## Proteome across nine human ovarian cancer cell lines (1 to 498 of 4487)

Whole-cell lysates of nine established human ovarian cancer cell lines were profiled by label-free data-independent mass spectrometry. The panel spans several subtypes: high-grade serous (KURAMOCHI, OVCAR-3, OVSAHO, CAOV3), clear cell (SKOV3, IGROV1, JHOC5), endometrioid (A2780) and low-grade serous (ES2). KURAMOCHI is regarded as one of the lines that most closely resembles patient high-grade serous tumours at the genomic level.

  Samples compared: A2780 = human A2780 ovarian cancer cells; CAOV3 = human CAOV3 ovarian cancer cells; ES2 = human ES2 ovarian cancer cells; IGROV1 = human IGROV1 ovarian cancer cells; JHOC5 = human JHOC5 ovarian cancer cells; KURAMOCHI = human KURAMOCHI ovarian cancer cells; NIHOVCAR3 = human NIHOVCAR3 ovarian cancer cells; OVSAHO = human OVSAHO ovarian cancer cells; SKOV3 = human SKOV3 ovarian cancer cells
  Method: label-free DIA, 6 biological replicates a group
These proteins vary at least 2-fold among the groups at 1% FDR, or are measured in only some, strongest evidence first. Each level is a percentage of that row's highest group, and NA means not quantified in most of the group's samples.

gene,A2780,CAOV3,ES2,IGROV1,JHOC5,KURAMOCHI,NIHOVCAR3,OVSAHO,SKOV3
TAGLN,3,3,2,<1,NA,100,<1,6,16
KRT18,<1,40,7,2,36,100,57,25,6
KRT8,<1,27,<1,2,28,100,54,16,6
AHNAK,<1,15,15,29,28,36,28,18,100
BCAM,<1,7,<1,3,<1,100,9,14,3
ASS1,<1,27,NA,1,NA,100,49,48,5
HLA-B,34,100,<1,4,12,13,1,11,18
BCAT1,4,<1,3,NA,3,100,4,24,NA
CRIP2,2,14,<1,2,2,100,53,44,68
CA2,2,2,<1,21,3,6,100,<1,1
MEST,100,2,NA,<1,NA,3,3,26,NA
SQSTM1,<1,100,2,3,17,2,6,6,7
SLC26A2,1,33,NA,100,76,6,NA,13,40
PHGDH,62,100,28,20,1,27,82,67,2
TGM2,NA,100,64,1,56,9,2,70,2
ANXA2,1,21,55,19,12,100,70,15,59
KRT19,NA,70,NA,7,NA,11,100,1,10
MGST1,4,100,10,1,38,12,32,NA,17
CALD1,6,6,3,2,4,100,10,6,6
ANXA1,2,16,40,32,29,82,98,41,100
GSN,6,17,2,11,9,100,35,12,26
ANXA4,2,4,2,45,25,17,3,8,100
ECI2,11,3,100,7,9,8,2,9,11
NQO1,16,100,6,26,2,10,18,NA,81
FBXO2,15,93,NA,NA,2,64,7,100,NA
HMGA2,100,NA,8,31,39,8,16,2,NA
S100A10,NA,21,2,11,15,100,35,13,35
S100A4,4,3,NA,38,NA,100,2,26,46
MARCKSL1,99,38,32,85,38,100,95,93,2
AAMDC,6,23,2,2,9,46,100,12,35
CDKN2A,4,51,100,2,NA,41,92,54,NA
FKBP10,82,8,56,29,31,100,6,2,NA
AFAP1L2,28,24,NA,4,2,100,3,40,11
VIM,60,10,100,16,18,50,2,21,91
TAGLN2,2,33,53,32,50,100,58,39,92
CD47,2,16,6,3,4,25,100,26,7
EZR,3,60,9,29,28,44,45,8,100
ECH1,30,79,3,25,17,62,100,61,29
PON2,3,68,6,19,16,100,19,15,15
QPRT,14,34,NA,2,33,100,9,30,80
CAPG,NA,69,NA,3,49,21,25,5,100
S100A2,3,8,NA,1,3,14,8,6,100
FHL2,2,30,46,8,63,57,16,16,100
ASNS,98,100,12,18,7,3,68,64,5
CAV1,NA,9,44,2,43,9,<1,NA,100
GLS,4,28,13,36,50,26,3,6,100
MARCKS,NA,14,31,2,12,100,28,8,17
SFN,1,71,NA,46,100,2,2,1,37
CPNE1,3,7,18,NA,24,43,24,100,29
PLD3,20,29,4,12,3,22,100,8,5
ITGA3,NA,100,25,4,45,28,9,3,77
ALCAM,13,15,38,54,28,17,27,3,100
ATP2B4,3,NA,6,14,NA,100,14,21,25
HMGA1,27,29,100,4,54,6,8,12,11
TPM1,4,9,6,19,24,100,18,6,36
CBS,60,46,8,36,4,13,49,100,8
MGST2,6,81,4,43,11,100,91,39,26
OXCT1,22,28,23,3,NA,100,23,11,12
TMEM205,6,37,4,9,14,14,10,100,14
ALDH2,40,19,NA,36,2,82,6,100,3
TPM4,20,36,24,21,4,100,26,48,86
DHCR24,9,100,6,16,38,50,15,4,23
NNT,15,63,17,4,15,44,19,100,6
SLC7A5,17,35,5,8,76,4,16,6,100
OCIAD2,NA,32,35,4,100,7,45,7,26
IFITM3,47,100,NA,18,5,30,3,73,20
RSU1,100,25,29,17,18,41,4,18,57
FN1,2,6,5,2,100,42,5,2,16
PDLIM1,NA,58,21,34,5,100,56,7,20
PCK2,100,45,8,11,5,18,30,30,5
HEBP2,5,38,28,48,42,28,39,65,100
F11R,3,38,NA,18,100,25,36,24,17
H1-0,66,100,5,34,11,47,74,20,NA
ISG15,17,36,NA,14,5,100,6,6,6
UAP1,7,9,100,5,7,8,4,7,15
NNMT,NA,72,NA,NA,60,3,NA,2,100
CPT1A,4,100,NA,6,5,14,61,35,31
LAMA5,4,10,19,22,3,50,19,100,7
ACTN4,5,26,18,22,16,100,36,39,48
LGALS3BP,5,51,6,19,27,78,65,100,15
HLA-C,33,100,3,16,63,9,8,31,9
DPYSL2,66,79,68,55,100,38,5,85,86
TUBB3,13,9,20,35,100,9,20,5,34
CRYAB,NA,100,NA,NA,4,56,15,20,26
PEA15,6,9,21,9,20,100,25,21,25
LAMC1,27,6,22,100,41,87,25,30,30
EPHX1,11,100,6,53,24,43,21,40,74
CKMT1A,100,54,NA,18,NA,2,58,10,NA
MFGE8,NA,100,NA,13,6,16,5,15,10
ZYX,6,30,28,13,15,100,15,31,18
ICAM1,NA,84,9,NA,100,6,3,NA,NA
LMNA,6,20,19,78,44,100,67,39,56
PFKP,10,29,70,20,42,24,6,52,100
LASP1,6,31,22,38,56,64,32,28,100
ECI1,32,42,6,51,27,100,68,65,59
GALE,24,27,52,28,100,44,6,27,53
KRAS,2,3,5,6,8,100,11,3,21
AKR1B10,8,41,7,13,75,47,6,100,72
ITM2B,8,100,4,17,13,46,8,14,40
AARSD1,18,6,28,33,100,11,19,22,25
FHL1,17,66,28,7,58,23,6,24,100
DDAH2,29,87,6,54,15,100,33,84,23
SYNGR2,7,75,7,23,37,29,65,100,22
AHNAK2,NA,13,10,8,53,5,7,8,100
PSPH,39,49,6,15,100,17,27,6,6
BASP1,NA,24,70,NA,26,54,4,7,100
BDH1,NA,21,16,4,6,78,15,100,NA
MBOAT7,7,39,18,12,20,14,100,12,22
HSPA2,NA,90,7,15,NA,100,14,81,26
CTNNB1,NA,59,23,7,37,100,96,46,67
FLNB,7,100,31,63,67,37,47,42,79
AKR1B1,8,49,8,15,91,58,7,100,81
LGALS1,22,70,71,38,30,65,7,27,100
WARS1,100,95,12,28,7,15,25,33,18
MYH10,20,17,7,26,9,100,13,16,7
RGS10,13,6,66,56,7,7,40,100,15
CRABP2,26,NA,NA,1,NA,100,56,5,NA
DHRS1,NA,31,12,4,63,100,13,42,14
AKAP12,3,2,33,14,100,66,22,3,7
RCN3,5,19,96,41,NA,100,NA,50,22
FIS1,9,33,13,25,18,100,20,100,7
C11orf54,14,100,7,25,14,76,28,61,30
ANXA6,35,37,39,46,8,100,7,72,73
THBS1,NA,6,NA,NA,8,2,5,2,100
ITGAV,100,24,8,32,29,66,37,20,38
CTNNA1,8,70,25,18,49,94,100,58,98
ADGRL2,NA,16,NA,100,2,82,81,64,13
CKB,53,57,NA,60,1,72,100,9,43
HINT2,20,100,20,37,8,15,18,39,23
SOD2,8,100,14,37,83,33,13,41,35
WLS,NA,10,11,10,5,100,13,27,NA
HSPA1L,9,42,14,7,27,20,35,100,28
KRT7,NA,100,16,NA,NA,NA,43,23,7
S100A6,NA,100,6,5,22,13,8,29,99
CD9,NA,100,4,10,15,34,32,32,10
NCEH1,21,68,31,8,100,5,7,14,33
SLC16A3,7,100,NA,2,12,NA,3,NA,40
HSPA6,8,55,14,8,23,17,39,100,24
S100A1,3,NA,NA,NA,NA,65,3,100,NA
LIPA,100,42,28,17,24,7,10,19,7
PYGB,8,41,34,23,41,26,36,53,100
ACADM,44,70,27,27,38,100,24,78,8
SLC3A2,28,56,9,10,83,8,26,11,100
S100A11,8,43,11,30,86,100,32,61,87
NR2C2AP,18,27,21,32,15,12,8,100,75
SEPTIN10,29,100,50,39,75,41,8,20,32
P3H1,58,36,29,57,34,100,8,44,77
ACADVL,9,34,9,9,16,100,13,22,26
COTL1,9,36,100,46,46,69,24,19,74
HSPB1,9,84,18,63,9,47,46,100,39
CTSD,9,54,9,25,29,30,32,59,100
CLNS1A,16,9,11,9,11,12,100,12,10
PDLIM7,22,40,9,24,30,100,27,20,73
BLVRB,54,100,11,40,70,67,9,9,62
AKR7A2,9,29,23,25,28,100,13,58,43
DMAC1,44,22,84,27,69,69,100,57,5
FERMT2,100,9,12,16,19,32,13,10,33
G6PD,13,55,9,16,29,22,16,20,100
SARS2,23,88,9,31,22,85,100,36,26
PRDX2,28,36,17,48,35,14,9,100,15
HSPA1A/HSPA1B,11,51,15,9,24,18,39,100,26
HMGCS1,37,38,9,47,44,23,100,15,33
EPB41L2,9,11,23,18,26,31,12,14,100
CTNNA2/CTNNA1,9,71,28,18,43,77,100,58,99
RBP1,NA,6,NA,2,NA,100,7,83,NA
SLC25A1,20,100,9,33,22,28,27,28,28
SQOR,NA,21,20,4,100,NA,2,NA,41
PLEC,9,30,35,22,48,58,19,20,100
FUCA1,3,100,NA,17,23,18,6,7,6
CD2AP,9,61,27,100,50,16,37,49,42
PPA1,30,39,30,31,9,34,100,49,25
VAT1,17,27,21,23,100,27,13,9,44
NIBAN2,9,27,58,54,42,40,52,15,100
COL4A2,NA,8,5,100,95,54,26,55,74
PRKCSH,13,26,10,17,10,21,14,100,14
GLIPR2,6,10,11,20,9,42,5,7,100
GCLC,14,100,18,17,17,10,19,14,24
PAWR,12,43,10,37,50,99,44,41,100
IDH2,32,86,14,48,10,100,14,68,45
CALU,14,41,22,35,20,100,10,76,22
MYH9,10,47,24,16,83,100,36,25,97
DCAF8,31,6,30,26,21,100,27,34,20
PSAT1,100,28,12,64,10,36,41,51,22
GSTM2,19,26,5,8,NA,100,14,26,NA
PKP2,NA,47,NA,6,30,100,65,38,NA
AGRN,13,12,10,30,19,100,63,39,26
EPS8L2,NA,21,NA,22,26,10,21,15,100
LUC7L,69,30,37,100,52,26,56,5,53
ISOC1,29,100,37,64,59,9,51,44,60
RSF1,19,12,8,13,6,13,100,10,9
LACTB2,39,100,39,8,51,68,60,31,56
FLNA,10,37,18,37,37,80,41,24,100
C8orf82,11,51,15,22,9,100,22,99,15
TIMM50,14,14,11,14,19,28,100,26,15
TES,11,37,NA,100,71,98,23,53,22
TUBB6,29,44,100,27,48,39,21,11,59
GCLM,19,41,45,33,100,26,11,20,25
SERPINH1,61,78,15,34,11,88,100,43,32
CAPN2,11,18,51,22,68,100,15,17,59
FDFT1,37,75,8,19,100,13,30,9,20
AIFM1,32,47,11,29,38,70,36,100,32
NAGK,10,49,27,36,50,100,60,43,95
HSPA4L,32,100,35,60,73,23,23,25,11
AK4,9,100,31,45,77,69,62,99,65
COBLL1,11,9,NA,100,19,9,NA,2,14
SPTBN1,25,100,11,38,35,66,31,24,74
GOT1,78,100,25,33,24,34,47,95,11
GNG12,11,56,30,11,62,86,19,40,100
TXNRD1,13,57,63,32,100,22,44,11,49
DDAH1,11,59,73,48,32,100,34,26,16
CAPS,NA,9,NA,2,NA,100,22,48,43
ACSL4,27,24,100,26,44,21,11,46,24
CSRP1,NA,12,32,15,11,100,22,37,20
DNM2,32,43,30,44,28,44,11,100,90
BID,18,100,16,11,35,8,66,10,14
PRPSAP1,50,41,35,41,71,11,35,100,57
ESYT1,16,62,11,47,37,31,24,100,46
H1-10,30,20,14,35,14,11,100,56,35
ARFGAP3,46,71,49,50,98,65,4,49,100
MYL9,4,3,NA,2,NA,100,2,8,NA
MUC1,NA,100,NA,NA,NA,8,4,26,NA
INF2,11,100,27,32,35,64,30,66,79
SLC38A2,22,100,9,19,7,6,9,7,NA
ITGB5,7,46,22,15,21,79,100,43,40
SLC34A2,NA,NA,NA,38,4,7,100,11,NA
UCHL1,15,88,62,NA,65,100,71,12,NA
TLN1,12,26,44,22,19,69,29,52,100
CCN1,NA,56,91,8,100,23,30,11,99
SLC25A13,36,31,12,35,18,100,32,45,13
SSBP1,22,35,33,27,24,58,29,100,12
GFUS,15,24,17,12,33,100,64,38,29
BLMH,68,12,24,44,26,36,40,36,100
TRIP6,19,79,44,31,46,100,12,63,35
RAB3A,7,23,100,27,7,7,16,NA,29
GPX1,7,56,37,29,34,100,NA,80,88
CD44,NA,19,100,17,99,6,NA,NA,67
BAIAP2,12,82,19,50,34,66,91,100,71
DDT,32,100,22,29,29,28,21,36,12
STAT1,100,42,18,12,78,73,16,19,45
ARMC9,100,NA,5,2,8,6,6,5,6
PIR,28,20,NA,46,100,21,12,NA,54
CTSB,12,36,31,16,100,22,53,62,44
TCAF1,12,18,100,44,7,20,30,41,23
ALDH4A1,35,82,11,73,30,100,11,51,81
PPP3CB/PPP3CA,8,40,49,30,26,77,45,48,100
CYP51A1,100,67,25,31,62,10,32,39,29
CD70,NA,6,NA,NA,4,NA,NA,NA,100
FSCN1,31,55,32,13,83,48,16,29,100
DCXR,9,100,23,30,16,28,49,49,22
PRKAR1A,16,100,42,19,27,27,13,59,48
BACC1,53,14,47,100,11,100,30,69,38
H1-3,65,26,9,100,13,NA,20,58,65
ECHDC1,24,10,70,59,59,87,26,26,100
LNPEP,35,59,29,74,17,13,100,64,74
SNCA,100,10,12,NA,NA,34,NA,7,NA
GNE,36,100,24,17,NA,12,19,11,39
LRRFIP1,10,40,37,100,29,30,18,22,56
SNX5,48,100,35,90,38,13,33,35,45
CAVIN1,20,13,31,8,29,33,18,9,100
PPME1,20,22,17,13,22,20,20,20,100
SPTAN1,25,100,13,32,32,66,39,28,77
PGM1,16,100,15,13,34,42,18,46,51
SUPT5H,15,23,15,19,22,24,100,41,13
IKBIP,41,16,42,48,92,34,13,31,100
GSR,38,38,13,87,100,35,25,26,47
AFDN,13,29,39,48,29,100,60,53,58
RRM1,100,11,76,63,21,28,62,39,79
STOM,19,86,23,20,10,100,11,27,33
PPFIBP1,14,20,24,29,58,60,100,32,27
MSN,12,43,70,33,58,100,24,34,85
HLA-A,NA,78,30,9,82,31,13,15,100
SRPK1,84,11,100,55,79,42,38,32,40
FLOT1,40,79,35,14,40,80,30,88,100
ACAT2,37,100,15,17,67,48,22,14,52
CORO1C,31,16,57,21,60,26,25,14,100
PARVA,NA,45,44,30,9,46,32,45,100
FLNC,5,15,100,23,7,73,7,9,16
PDLIM5,14,17,16,57,30,100,34,19,39
ARHGAP29,NA,14,87,16,82,67,100,19,59
TUBB2A/TUBB2B,6,49,16,23,60,26,51,11,100
TARS2,100,32,35,40,27,80,37,75,13
PDXK,9,17,7,17,11,41,22,22,100
PRPS1,37,24,27,36,88,21,14,34,100
AAMP,55,29,63,38,14,24,100,26,22
SELENBP1,NA,2,NA,NA,NA,100,11,NA,NA
TYMS,57,60,100,82,70,13,18,18,28
PAK1,11,13,9,4,14,15,100,11,10
NOLC1,100,42,53,46,34,21,52,61,12
HSD17B10,35,41,14,35,39,39,41,100,37
FCHO2,20,12,33,41,34,7,100,12,36
HSD17B11,100,95,37,50,15,26,23,38,9
TXN,14,100,39,31,40,31,36,26,65
PTGR1,58,45,28,77,12,12,90,32,100
EHD4,14,38,66,48,31,31,46,15,100
SLC35B2,20,100,34,21,24,15,18,24,35
IQGAP1,15,100,45,43,62,75,34,64,99
CALR,29,31,15,20,17,25,19,100,27
GAA,24,70,13,23,23,69,35,100,37
EIF6,15,16,64,30,61,24,34,100,38
AKR1C3,NA,5,3,2,7,7,NA,NA,100
RTN4,15,77,100,25,74,42,23,21,77
TPD52,28,56,15,57,52,100,62,58,44
CRABP1,3,9,NA,NA,NA,100,NA,15,7
MYO18A,15,15,10,28,15,29,19,20,100
SDC4,NA,66,6,16,68,65,48,82,100
AIF1L,6,16,NA,6,NA,100,31,27,NA
GATD3,56,45,17,18,15,100,81,86,49
ATL3,15,60,67,46,40,64,51,42,100
RALA,14,100,24,15,25,11,19,11,31
HM13,15,87,21,22,71,60,66,66,100
EFHD2,15,21,70,22,100,44,28,21,36
ARRB1,8,40,NA,100,54,56,33,62,66
CTH,6,100,NA,31,NA,17,15,20,18
MYL6,15,52,24,25,75,100,36,36,88
PALM2AKAP2,NA,29,100,10,98,58,13,12,37
HYOU1,42,39,15,38,31,80,23,100,32
DHCR7,52,96,100,43,39,65,21,38,15
ETFB,48,100,35,70,15,44,34,59,76
BCKDHB,25,100,10,15,12,57,20,37,29
IGF2BP3,49,10,41,75,42,49,100,58,14
HIBADH,51,28,42,58,39,100,15,74,87
PRAF2,16,48,23,21,12,27,11,100,33
S100A16,NA,74,48,7,33,69,18,37,100
FDXR,47,54,14,65,100,40,43,21,19
PSIP1,100,28,59,52,15,46,50,45,34
TIGAR,100,79,23,33,60,21,23,15,10
BCCIP,58,38,100,44,42,11,40,37,15
HMGCL,22,25,16,29,46,100,25,25,41
TXNL1,44,49,49,48,75,16,72,51,100
CTSZ,NA,100,15,62,95,52,40,17,92
TOMM34,19,23,100,16,32,40,16,38,19
FKBP4,60,100,41,54,41,28,44,31,16
PCYOX1,33,100,16,42,17,83,38,58,73
MAP1B,11,20,24,NA,16,44,5,4,100
DCTPP1,86,31,42,100,86,52,15,32,48
YBX3,54,92,84,45,100,16,82,37,45
FABP5,36,28,57,59,100,16,28,31,32
MYADM,16,24,NA,20,78,37,100,15,71
PARVB/PARVA,11,30,44,32,22,40,17,32,100
DDI2,60,16,19,39,35,45,100,31,31
POR,33,95,21,100,16,52,36,71,32
NAXE,37,25,16,24,18,52,26,100,20
HMOX1,7,11,4,5,100,NA,NA,NA,10
DCPS,100,33,14,43,40,20,21,17,37
RAB9A,34,39,43,40,99,14,27,28,100
PGLS,30,100,37,19,16,42,30,71,71
TMEM33,28,39,100,23,39,16,59,38,42
UMPS,16,22,23,25,21,20,100,52,18
VDAC2,25,33,23,22,16,33,36,100,26
DHRS7,21,100,12,25,43,NA,74,9,53
CFL2,31,13,63,46,51,100,49,32,50
NPM3,64,39,77,86,36,21,47,100,16
PPT1,36,100,15,21,37,26,42,26,20
PLS1,19,51,21,73,100,25,49,12,29
PFAS,82,17,98,89,37,100,19,33,39
TNC,NA,9,13,NA,10,100,26,16,4
P4HB,17,100,21,29,33,21,32,41,41
CYB5R3,17,46,34,40,50,100,19,50,71
GPI,26,53,17,41,30,72,52,100,31
GSTP1,22,100,17,60,84,61,54,42,51
PPA2,62,43,29,36,17,81,100,62,32
CBR1,NA,71,17,20,NA,27,27,17,100
FKBP14,71,61,65,100,55,84,NA,10,19
DTD1,44,64,68,69,82,15,73,54,100
PRDX5,25,60,17,29,25,44,25,100,23
CBX5,99,100,41,16,40,95,75,60,73
ETHE1,27,100,26,71,62,56,17,40,86
DUT,100,28,50,61,45,17,43,21,31
NIT1,32,13,18,15,100,37,24,31,19
PCCB,28,21,18,30,15,44,16,100,19
AKR1A1,22,28,17,26,22,100,40,38,34
TALDO1,28,48,31,17,53,39,40,28,100
DDX21,86,52,100,72,51,17,81,74,41
ECHS1,26,58,27,30,17,59,58,100,48
ACSL1,14,81,46,74,99,58,52,51,100
DARS2,59,17,53,26,51,65,62,100,22
RAP1GDS1,62,17,44,41,39,100,43,39,90
PURB,10,100,35,20,13,40,34,28,23
COMT,14,89,57,33,57,100,100,51,57
SCCPDH,36,56,39,20,34,50,18,100,17
CPPED1,27,43,NA,50,67,10,29,43,100
SKIC3,66,75,82,13,61,57,47,61,100
STX7,17,56,55,65,67,83,40,20,100
PREP,78,14,40,47,33,100,46,50,42
SEC22B,17,69,100,30,59,74,38,85,43
DTYMK,67,58,66,49,59,80,57,18,100
CLDN3,NA,100,NA,15,NA,14,27,11,NA
GNA13,18,33,29,49,100,25,29,29,53
NF2,10,54,70,13,72,15,54,13,100
UGDH,37,39,55,41,23,22,50,18,100
ACADSB,24,39,27,38,20,16,23,100,34
ASAH1,19,77,NA,17,100,33,95,19,67
ALDH5A1,32,33,NA,31,10,70,40,100,58
GSTO1,36,68,100,35,63,18,33,99,70
COL12A1,NA,24,16,NA,14,45,38,31,100
OAT,18,100,72,35,20,54,56,100,67
CARM1,81,42,59,68,31,25,18,100,91
GGCT,24,100,20,26,23,26,34,18,19
DHPS,58,34,54,27,30,15,14,100,23
CHORDC1,41,57,100,38,82,18,36,29,38
PSME3,32,18,42,28,100,17,22,21,37
PFN2,58,49,64,18,59,100,74,51,78
ANXA11,18,45,19,27,25,61,52,100,66
TACSTD2,NA,100,NA,NA,3,NA,7,NA,8
MSH2,100,97,70,18,45,64,82,77,58
NIPSNAP3A,28,38,15,38,16,70,66,72,100
PTGIS,NA,NA,NA,NA,NA,NA,7,2,100
SPINT2,NA,100,NA,NA,28,15,73,55,8
CAP2,46,49,45,29,56,100,17,45,69
PSME1,56,100,18,36,41,75,52,90,32
GNAI1,NA,56,13,100,15,76,27,39,16
PXN,15,72,100,22,62,62,57,21,57
HADH,26,20,21,19,12,100,36,34,26
KANK2,19,26,18,26,9,23,12,32,100
NHERF1,39,38,17,60,33,100,51,28,23
KPNA3,67,30,100,75,42,70,47,18,91
NTPCR,51,33,18,40,100,55,99,79,49
PFKL,31,23,30,30,18,100,55,30,72
HMGB3,34,40,38,66,33,18,100,64,54
ELOVL5,82,93,100,54,83,8,33,10,84
MDH2,34,48,18,40,21,84,56,100,22
SLC38A1,36,100,26,55,28,16,37,44,6
BST2,68,39,NA,57,NA,84,NA,100,8
DDX47,80,62,90,80,100,16,73,45,32
TBCB,27,29,19,39,40,64,39,100,42
RIOX1,48,28,27,22,NA,10,25,21,100
ME1,18,75,38,18,71,28,90,NA,100
PRKCI,19,49,23,37,36,49,74,100,25
UBQLN4,74,18,41,75,23,50,100,79,28
LDHA,40,26,48,37,43,19,35,41,100
TPP1,18,34,45,41,29,86,70,100,41
ARL6IP5,20,47,29,39,39,100,46,18,59
MYOF,7,31,100,42,27,19,19,38,40
SMS,19,35,64,37,83,58,27,46,100
ACLY,76,32,47,70,100,69,25,19,77
PKM,19,100,34,51,62,64,89,35,86
KCTD12,NA,NA,28,NA,NA,20,9,100,6
GARS1,64,100,38,31,27,24,31,35,19
MYO1C,34,100,19,34,36,66,36,30,62
APOL2,10,11,NA,6,100,22,NA,NA,80
PLPP3,NA,11,20,31,NA,30,NA,100,17
SAMHD1,27,20,33,69,58,62,19,100,38
ITGA6,NA,13,100,19,11,13,13,NA,53
BLVRA,22,100,27,34,44,32,19,31,63
EPHA2,19,75,98,NA,87,96,100,22,94
PDCD6,49,100,50,18,44,70,40,82,37
JPT2,45,24,23,52,100,54,33,14,74
PSME2,87,100,19,31,53,82,53,91,23
PCMT1,19,59,57,39,50,100,33,51,99
SEC24D,26,16,41,48,22,100,14,43,49
SNX9,19,91,44,55,65,35,31,37,100
WDR36,88,46,90,69,41,19,100,38,46
SH3BGRL3,22,54,71,39,51,100,19,79,79
B2M,51,100,NA,NA,41,16,8,12,49
DNAJC11,31,64,22,21,19,57,100,45,26
NOSIP,22,53,52,60,100,18,28,32,47
MSLN,NA,13,NA,NA,NA,100,13,25,NA
PML,47,93,26,20,85,65,25,34,100
SLC2A1,25,100,21,25,64,54,20,25,55
SULT1A1,NA,63,NA,27,NA,100,7,22,12
QKI,28,16,49,27,51,54,15,24,100
MAVS,20,36,30,27,43,31,19,43,100
GNAI2,22,44,58,29,20,71,41,25,100
PGRMC2,40,100,18,24,45,39,43,36,80
MCCC1,25,58,22,10,45,92,52,100,20
ASPH,25,36,61,39,24,100,20,23,67
MX1,NA,5,NA,NA,NA,100,NA,7,NA
FASN,67,77,44,33,79,20,100,31,36
SERPINB6,34,43,31,20,44,59,29,64,100
NUDT5,79,78,100,42,20,76,23,56,61
DIAPH1,20,100,30,21,36,77,32,52,40
ITGB1,41,73,49,26,57,42,23,20,100
GPHN,70,52,78,100,92,29,69,35,16
PGRMC1,44,100,20,35,34,36,51,35,55
S100A13,61,44,34,20,55,100,51,74,71
PAK4,15,44,16,17,17,48,100,33,19
PDIA4,45,57,32,56,33,76,37,100,20
KPNA2,38,60,73,72,95,20,100,46,62
DLD,36,48,24,39,47,98,32,100,20
NUP210,88,100,NA,99,39,47,58,32,18
MCM5,91,90,59,100,67,46,48,20,32
RHOC/RHOA,20,56,87,51,76,54,71,47,100
PDCD4,37,17,48,49,NA,42,50,100,21
IFI16,NA,16,100,2,27,26,NA,12,8
TMX2,38,100,12,19,36,24,51,39,19
PLOD3,26,43,36,22,31,70,19,100,25
GFM1,51,72,58,39,51,84,100,96,20
GNPNAT1,100,19,67,30,33,24,49,26,27
NAT14,45,91,18,39,7,100,24,34,20
MYL12B,19,50,33,29,91,66,46,30,100
AGL,27,46,20,36,36,100,41,29,36
NRAS/KRAS,20,25,18,19,26,100,26,14,35
GLB1,60,NA,30,72,18,52,100,90,51
MOGS,36,70,28,48,20,81,57,100,36
UTP25,62,14,100,73,55,19,69,54,14
CAT,29,33,30,100,47,21,90,31,96
PC,17,100,22,33,9,89,27,38,59
CNN2,34,28,17,49,44,100,56,26,64

KURAMOCHI stands out for actin-cytoskeleton and smooth-muscle-type proteins such as transgelin, caldesmon and gelsolin, together with the epithelial keratins 8 and 18, which are scarce in A2780 and ES2. The cell-cycle inhibitor p16 (CDKN2A) is not detected in SKOV3 or JHOC5, in line with loss of this gene in some ovarian cancer lines. The lines were grown in different media, so some differences may reflect culture conditions rather than subtype. The six replicates of each line are repeat cultures of a single line derived from one patient, so they show technical and culture reproducibility, not variation between patients.